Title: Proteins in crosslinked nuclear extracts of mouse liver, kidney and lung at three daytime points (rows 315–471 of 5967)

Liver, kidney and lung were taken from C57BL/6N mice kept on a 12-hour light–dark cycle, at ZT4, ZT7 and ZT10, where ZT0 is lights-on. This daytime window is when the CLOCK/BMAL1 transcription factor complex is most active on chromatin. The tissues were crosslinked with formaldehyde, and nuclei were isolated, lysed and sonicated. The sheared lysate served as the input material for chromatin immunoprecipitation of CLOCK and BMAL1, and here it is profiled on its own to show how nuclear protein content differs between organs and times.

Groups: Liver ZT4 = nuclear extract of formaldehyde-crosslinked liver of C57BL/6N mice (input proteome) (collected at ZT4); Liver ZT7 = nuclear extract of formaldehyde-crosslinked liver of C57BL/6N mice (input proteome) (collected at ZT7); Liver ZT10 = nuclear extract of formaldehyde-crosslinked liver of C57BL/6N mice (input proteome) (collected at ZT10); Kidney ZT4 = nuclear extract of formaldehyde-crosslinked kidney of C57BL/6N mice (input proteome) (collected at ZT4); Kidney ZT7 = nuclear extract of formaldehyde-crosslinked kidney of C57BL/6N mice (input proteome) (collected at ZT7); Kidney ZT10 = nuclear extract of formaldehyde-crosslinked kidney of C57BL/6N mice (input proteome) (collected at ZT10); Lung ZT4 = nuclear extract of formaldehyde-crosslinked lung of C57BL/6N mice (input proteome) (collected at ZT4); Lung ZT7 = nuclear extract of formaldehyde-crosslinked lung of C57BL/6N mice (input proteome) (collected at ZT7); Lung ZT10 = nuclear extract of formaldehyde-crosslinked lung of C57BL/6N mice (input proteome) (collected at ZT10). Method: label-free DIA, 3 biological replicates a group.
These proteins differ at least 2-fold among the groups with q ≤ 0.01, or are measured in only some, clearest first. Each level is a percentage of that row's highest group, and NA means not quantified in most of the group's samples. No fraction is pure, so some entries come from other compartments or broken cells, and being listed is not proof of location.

symbol	accession	protein	Liver ZT4	Liver ZT7	Liver ZT10	Kidney ZT4	Kidney ZT7	Kidney ZT10	Lung ZT4	Lung ZT7	Lung ZT10
Aldh6a1	Q9EQ20	Methylmalonate-semialdehyde/malonate-semialdehyde dehydrogenase [acylating], mitochondrial	57	28	84	100	99	99	9	13	8
Src	P05480	Proto-oncogene tyrosine-protein kinase Src	4	2	4	7	9	14	59	71	100
Acsf2	Q8VCW8	Medium-chain acyl-CoA ligase ACSF2, mitochondrial	76	65	100	6	4	14	9	12	8
Amdhd1	Q9DBA8	Probable imidazolonepropionase	50	58	100	2	3	1	4	3	4
Csrp2	P97314	Cysteine and glycine-rich protein 2	5	6	5	100	95	40	11	9	9
Acsl5	Q8JZR0	Long-chain-fatty-acid--CoA ligase 5	66	42	100	2	1	6	16	18	17
Aldoa	P05064	Fructose-bisphosphate aldolase A	7	5	25	61	54	53	100	86	52
Fbn1	Q61554	Fibrillin-1	<1	NA	1	4	5	2	48	40	100
Vcl	Q64727	Vinculin	11	9	9	15	22	9	81	78	100
Fhit	O89106	Bis(5'-adenosyl)-triphosphatase	17	10	22	100	52	94	6	4	3
Ces1f	Q91WU0	Carboxylesterase 1F	64	39	100	67	89	27	4	5	37
Acaa1b	Q8VCH0	3-ketoacyl-CoA thiolase B, peroxisomal	98	63	100	11	26	20	<1	NA	NA
Hykk	Q5U5V2	Hydroxylysine kinase	5	8	17	53	100	41	4	5	2
Tmod1	P49813	Tropomodulin-1	NA	NA	NA	6	5	2	100	97	92
Bmpr2	O35607	Bone morphogenetic protein receptor type-2	8	5	6	13	10	13	83	91	100
Nt5e	Q61503	5'-nucleotidase	4	11	5	29	20	17	79	100	62
Nipsnap2	O55126	Protein NipSnap homolog 2	9	8	14	72	67	100	41	37	29
Pex11a	Q9Z211	Peroxisomal membrane protein 11A	72	67	57	69	72	100	NA	3	NA
G6pdx	Q00612	Glucose-6-phosphate 1-dehydrogenase X	6	6	11	21	17	30	51	100	43
Ptgfrn	Q9WV91	Prostaglandin F2 receptor negative regulator	4	10	5	5	4	3	80	100	71
Echdc3	Q9D7J9	Enoyl-CoA hydratase domain-containing protein 3, mitochondrial	100	44	95	34	26	29	6	7	4
Gucy1a1	Q9ERL9	Guanylate cyclase soluble subunit alpha-1	3	3	5	5	5	10	79	85	100
Lims1	Q99JW4	LIM and senescent cell antigen-like-containing domain protein 1	7	12	9	24	22	17	74	80	100
Akr1d1	Q8VCX1	Aldo-keto reductase family 1 member D1	45	57	100	5	2	45	NA	NA	NA
Tpmt	O55060	Thiopurine S-methyltransferase	29	33	29	100	93	91	6	11	4
Scd1	P13516	Acyl-CoA desaturase 1	53	85	100	8	3	14	6	6	4
Ckm	P07310	Creatine kinase M-type	<1	<1	33	<1	<1	<1	100	4	15
Cadm1	Q8R5M8	Cell adhesion molecule 1	10	7	5	7	18	2	95	100	66
Stard10	Q9JMD3	START domain-containing protein 10	54	52	100	21	15	14	9	9	6
Scp2	P32020	Sterol carrier protein 2	100	83	75	55	65	21	8	8	6
Pck1	Q9Z2V4	Phosphoenolpyruvate carboxykinase, cytosolic [GTP]	19	22	39	79	40	100	5	7	5
Uap1l1	Q3TW96	UDP-N-acetylhexosamine pyrophosphorylase-like protein 1	6	6	10	46	66	100	38	57	27
Septin8	Q8CHH9	Septin-8	10	10	9	13	14	15	94	94	100
Cd151	O35566	CD151 antigen	NA	3	NA	33	25	30	100	98	85
Ngp	O08692	Neutrophilic granule protein	5	6	3	3	2	NA	90	100	39
Gpd1	P13707	Glycerol-3-phosphate dehydrogenase [NAD(+)], cytoplasmic	66	71	100	78	91	84	17	9	7
Gmpr	Q9DCZ1	GMP reductase 1	5	5	5	44	40	100	19	18	18
Col15a1	O35206	Collagen alpha-1(XV) chain	NA	NA	2	100	96	24	29	13	20
Kank3	Q9Z1P7	KN motif and ankyrin repeat domain-containing protein 3	9	12	6	17	19	9	83	82	100
Cisd3	B1AR13	CDGSH iron-sulfur domain-containing protein 3, mitochondrial	73	61	64	100	44	72	10	8	7
Haao	Q78JT3	3-hydroxyanthranilate 3,4-dioxygenase	64	33	100	22	18	13	3	NA	NA
Ilk	O55222	Scaffold protein ILK	9	13	9	24	26	17	74	81	100
Clic1	Q9Z1Q5	Chloride intracellular channel protein 1	8	7	10	78	75	78	73	100	48
Ank1	Q02357	Ankyrin-1	7	10	11	16	18	11	100	93	92
Ces1	Q8VCC2	Liver carboxylesterase 1	82	29	100	4	7	2	3	17	4
Septin4	P28661	Septin-4	9	10	9	13	13	14	83	100	98
Arhgap31	A6X8Z5	Rho GTPase-activating protein 31	5	8	8	5	7	9	84	75	100
Cyp4a14	O35728	Cytochrome P450 4A14	91	74	100	17	9	76	NA	NA	<1
Sc5d	O88822	Lathosterol oxidase	74	69	100	4	3	6	3	3	4
Marcks	P26645	Myristoylated alanine-rich C-kinase substrate	18	6	8	9	6	4	90	100	64
Acsf3	Q3URE1	Malonate--CoA ligase ACSF3, mitochondrial	42	36	55	61	59	100	9	12	7
Vcam1	P29533	Vascular cell adhesion protein 1	11	6	10	20	18	14	90	100	66
Pgpep1	Q9ESW8	Pyroglutamyl-peptidase 1	48	55	49	90	100	88	11	10	6
Pkm	P52480	Pyruvate kinase PKM	6	6	12	37	38	83	81	100	76
Tln1	P26039	Talin-1	10	9	8	11	16	9	64	69	100
Bpgm	P15327	Bisphosphoglycerate mutase	4	5	8	13	10	11	47	100	38
Ndufa4	Q62425	Cytochrome c oxidase subunit NDUFA4	54	31	33	100	72	62	6	5	4
Gnb1	P62874	Guanine nucleotide-binding protein G(I)/G(S)/G(T) subunit beta-1	5	5	8	13	10	25	78	100	95
Ahnak2	A0A7N9VR94	AHNAK nucleoprotein 2	6	2	5	7	4	8	82	100	98
Mpo	P11247	Myeloperoxidase	8	12	6	4	9	NA	90	100	55
S100a8	P27005	Protein S100-A8	5	8	2	5	2	NA	100	96	37
Fdft1	P53798	Squalene synthase	51	40	100	9	4	4	3	2	3
Cd47	Q61735	Leukocyte surface antigen CD47	64	38	100	6	8	13	36	59	38
Stard13	Q923Q2	StAR-related lipid transfer protein 13	24	29	26	5	6	8	74	67	100
Stx3	Q64704	Syntaxin-3	NA	3	NA	100	76	98	87	96	72
Sorbs3	Q9R1Z8	Vinexin	14	14	12	19	17	10	75	74	100
Dhrs4	Q99LB2	Dehydrogenase/reductase SDR family member 4	49	54	60	67	100	85	6	7	5
Serpinb1a	Q9D154	Leukocyte elastase inhibitor A	9	6	11	29	29	16	89	100	52
Ca4	Q64444	Carbonic anhydrase 4	NA	NA	NA	7	9	4	77	100	55
Suclg2	Q9Z2I8	Succinate--CoA ligase [GDP-forming] subunit beta, mitochondrial	84	37	97	93	97	100	10	14	9
Acss1	Q99NB1	Acetyl-coenzyme A synthetase 2-like, mitochondrial	NA	NA	2	40	46	100	12	17	10
Vil1	Q62468	Villin-1	NA	NA	<1	63	79	100	<1	NA	53
Inmt	P40936	Indolethylamine N-methyltransferase	40	54	58	11	22	7	73	100	57
Hsd17b8	P50171	(3R)-3-hydroxyacyl-CoA dehydrogenase	100	68	88	53	48	64	13	14	9
Rasip1	Q3U0S6	Ras-interacting protein 1	9	11	9	9	11	9	72	67	100
Nid2	O88322	Nidogen-2	7	10	4	88	85	16	79	80	100
L2hgdh	Q91YP0	L-2-hydroxyglutarate dehydrogenase, mitochondrial	42	52	46	68	50	100	6	8	7
Slc44a2	Q8BY89	Choline transporter-like protein 2	NA	NA	NA	6	5	7	94	100	73
Lum	P51885	Lumican	5	4	6	21	14	7	88	100	63
Fyb1	O35601	FYN-binding protein 1	16	14	7	7	5	3	71	85	100
Renbp	P82343	N-acylglucosamine 2-epimerase	3	2	6	26	31	100	21	32	14
Arrb1	Q8BWG8	Beta-arrestin-1	4	7	9	9	13	18	79	100	60
Serpinb6	Q60854	Serpin B6	4	5	9	11	12	16	96	100	51
Bckdha	P50136	2-oxoisovalerate dehydrogenase subunit alpha, mitochondrial	93	58	100	49	42	37	8	9	8
Glud1	P26443	Glutamate dehydrogenase 1, mitochondrial	80	59	100	26	19	45	7	11	8
Atp6v1e1	P50518	V-type proton ATPase subunit E 1	6	6	6	100	85	61	13	12	9
Mprip	P97434	Myosin phosphatase Rho-interacting protein	14	13	9	18	26	13	77	61	100
Mpz	P27573	Myelin protein P0	NA	NA	2	10	2	2	100	35	93
Itga3	Q62470	Integrin alpha-3	<1	<1	1	29	19	9	76	100	81
Ckmt1	P30275	Creatine kinase U-type, mitochondrial	NA	5	15	99	88	100	26	23	15
Fblim1	Q71FD7	Filamin-binding LIM protein 1	NA	5	NA	38	40	18	88	100	98
Tes	P47226	Testin	6	5	7	92	79	63	100	91	78
Art3	Q8R2G4	Ecto-ADP-ribosyltransferase 3	4	4	4	19	9	5	100	91	62
Agps	Q8C0I1	Alkyldihydroxyacetonephosphate synthase, peroxisomal	7	3	6	48	100	72	19	23	20
Echdc2	Q3TLP5	Enoyl-CoA hydratase domain-containing protein 2, mitochondrial	35	37	54	95	75	100	5	10	13
Clic4	Q9QYB1	Chloride intracellular channel protein 4	7	9	14	35	33	29	67	100	65
Pdp2	Q504M2	[Pyruvate dehydrogenase [acetyl-transferring]]-phosphatase 2, mitochondrial	34	22	45	58	53	100	9	8	6
Mttp	O08601	Microsomal triglyceride transfer protein large subunit	51	38	100	3	2	8	NA	1	NA
Gys2	Q8VCB3	Glycogen [starch] synthase, liver	62	100	89	1	2	8	3	2	NA
Ugt1a7	Q6ZQM8	UDP-glucuronosyltransferase 1A7	24	38	9	91	80	100	2	2	3
Epb41l1	Q9Z2H5	Band 4.1-like protein 1	7	6	7	76	92	100	22	23	25
Tubb1	A2AQ07	Tubulin beta-1 chain	2	4	3	3	1	2	54	100	95
Sptbn1	Q62261	Spectrin beta chain, non-erythrocytic 1	13	14	9	44	54	32	76	76	100
Suclg1	Q9WUM5	Succinate--CoA ligase [ADP/GDP-forming] subunit alpha, mitochondrial	79	67	80	100	78	99	16	15	10
Apob	E9Q414	Apolipoprotein B-100	87	73	100	15	7	9	19	18	14
Aldh5a1	Q8BWF0	Succinate-semialdehyde dehydrogenase, mitochondrial	72	41	94	63	62	100	9	14	8
Mpp2	Q9WV34	MAGUK p55 subfamily member 2	NA	NA	NA	6	8	8	84	88	100
Amy2a5	P00688	Pancreatic alpha-amylase 2a5	3	7	100	2	18	4	2	2	2
Atp1b1	P14094	Sodium/potassium-transporting ATPase subunit beta-1	9	8	11	100	87	99	16	18	14
Acot4	Q8BWN8	Peroxisomal succinyl-coenzyme A thioesterase	59	28	91	55	60	100	7	10	4
Sptb	P15508	Spectrin beta chain, erythrocytic	8	12	11	20	22	10	100	81	88
Acot9	Q9R0X4	Acyl-coenzyme A thioesterase 9, mitochondrial	8	7	10	64	72	100	56	64	50
Ahcy	P50247	Adenosylhomocysteinase	40	50	100	4	6	13	2	2	2
Acad10	Q8K370	Acyl-CoA dehydrogenase family member 10	37	24	45	59	60	100	11	10	8
Ace	P09470	Angiotensin-converting enzyme	NA	NA	NA	6	7	23	90	100	71
Arhgdib	Q61599	Rho GDP-dissociation inhibitor 2	4	6	8	14	18	9	67	100	40
Fggy	A2AJL3	FGGY carbohydrate kinase domain-containing protein	45	37	100	28	22	88	3	2	3
Slc3a2	P10852	Amino acid transporter heavy chain SLC3A2	8	7	10	98	100	96	46	50	36
Arhgap27	A2AB59	Rho GTPase-activating protein 27	7	7	6	66	65	100	66	69	66
Ddah2	Q99LD8	Putative hydrolase DDAH2	4	4	5	32	23	17	85	100	50
Glipr2	Q9CYL5	Golgi-associated plant pathogenesis-related protein 1	7	5	5	12	6	7	82	100	57
F11r	O88792	Junctional adhesion molecule A	7	8	8	11	10	9	82	100	67
Dtna	Q9D2N4	Dystrobrevin alpha	NA	NA	NA	7	6	3	76	71	100
Hnf1b	P27889	Hepatocyte nuclear factor 1-beta	10	9	NA	94	100	31	4	4	7
Rras	P10833	Ras-related protein R-Ras	9	7	9	21	11	12	88	100	92
Zyx	Q62523	Zyxin	7	8	6	19	23	9	87	90	100
Napsa	O09043	Napsin-A	7	6	9	81	51	90	57	100	43
Col4a3	Q9QZS0	Collagen alpha-3(IV) chain	3	4	3	8	31	5	48	18	100
Wars1	P32921	Tryptophan--tRNA ligase, cytoplasmic	7	7	15	14	16	20	75	100	70
Calcrl	Q9R1W5	Calcitonin gene-related peptide type 1 receptor	NA	3	5	4	3	4	87	91	100
Atp6v1f	Q9D1K2	V-type proton ATPase subunit F	5	5	5	100	84	68	10	10	7
Aldh7a1	Q9DBF1	Alpha-aminoadipic semialdehyde dehydrogenase	51	26	100	36	33	58	6	12	4
Fgg	Q8VCM7	Fibrinogen gamma chain	17	20	18	22	14	8	66	66	100
Rsph9	Q9D9V4	Radial spoke head protein 9 homolog	NA	NA	NA	4	3	6	96	100	66
Isoc2a	P85094	Isochorismatase domain-containing protein 2A	30	25	36	94	67	100	9	11	5
Arhgap1	Q5FWK3	Rho GTPase-activating protein 1	9	9	11	40	46	45	93	100	84
Fads2	Q9Z0R9	Acyl-CoA 6-desaturase	51	70	100	4	3	10	4	5	6
Usp2	O88623	Ubiquitin carboxyl-terminal hydrolase 2	7	7	11	68	100	80	4	NA	NA
Adh1	P00329	Alcohol dehydrogenase 1	43	40	100	4	5	3	4	4	3
Myof	Q69ZN7	Myoferlin	<1	<1	1	6	7	10	70	72	100
Cpt2	P52825	Carnitine O-palmitoyltransferase 2, mitochondrial	96	62	100	40	43	77	8	8	7
Got1	P05201	Aspartate aminotransferase, cytoplasmic	42	24	100	16	20	25	8	4	10
Apoa5	Q8C7G5	Apolipoprotein A-V	100	84	87	8	5	3	NA	NA	NA
Lrp1	Q91ZX7	Prolow-density lipoprotein receptor-related protein 1	71	49	75	11	9	11	81	100	85
Cyp2d10	P24456	Cytochrome P450 2D10	72	32	100	2	2	<1	8	NA	NA
Rasa3	Q60790	Ras GTPase-activating protein 3	9	10	12	3	6	7	64	77	100
Prdx5	P99029	Peroxiredoxin-5, mitochondrial	20	14	27	100	81	63	12	16	7
Dbt	P53395	Lipoamide acyltransferase component of branched-chain alpha-keto acid dehydrogenase complex, mitochondrial	100	72	88	67	72	56	12	12	10
Ak2	Q9WTP6	Adenylate kinase 2, mitochondrial	57	43	100	65	77	34	13	14	8
Sdr39u1	Q5M8N4	Epimerase family protein SDR39U1	14	6	13	100	69	95	17	25	14
Nit1	Q8VDK1	Deaminated glutathione amidase	71	78	100	72	65	99	15	18	11
Bag3	Q9JLV1	BAG family molecular chaperone regulator 3	74	100	56	13	10	4	49	47	48
Actg2	P63268	Actin, gamma-enteric smooth muscle	10	13	11	21	17	11	100	73	62
Fmo5	P97872	Flavin-containing monooxygenase 5	54	73	100	3	3	4	2	3	3
Atp6v1h	Q8BVE3	V-type proton ATPase subunit H	4	5	9	41	56	100	11	11	9
Nit2	Q9JHW2	Omega-amidase NIT2	52	23	100	48	34	61	7	14	6
Gjb1	P28230	Gap junction beta-1 protein	37	100	61	2	2	2	NA	NA	NA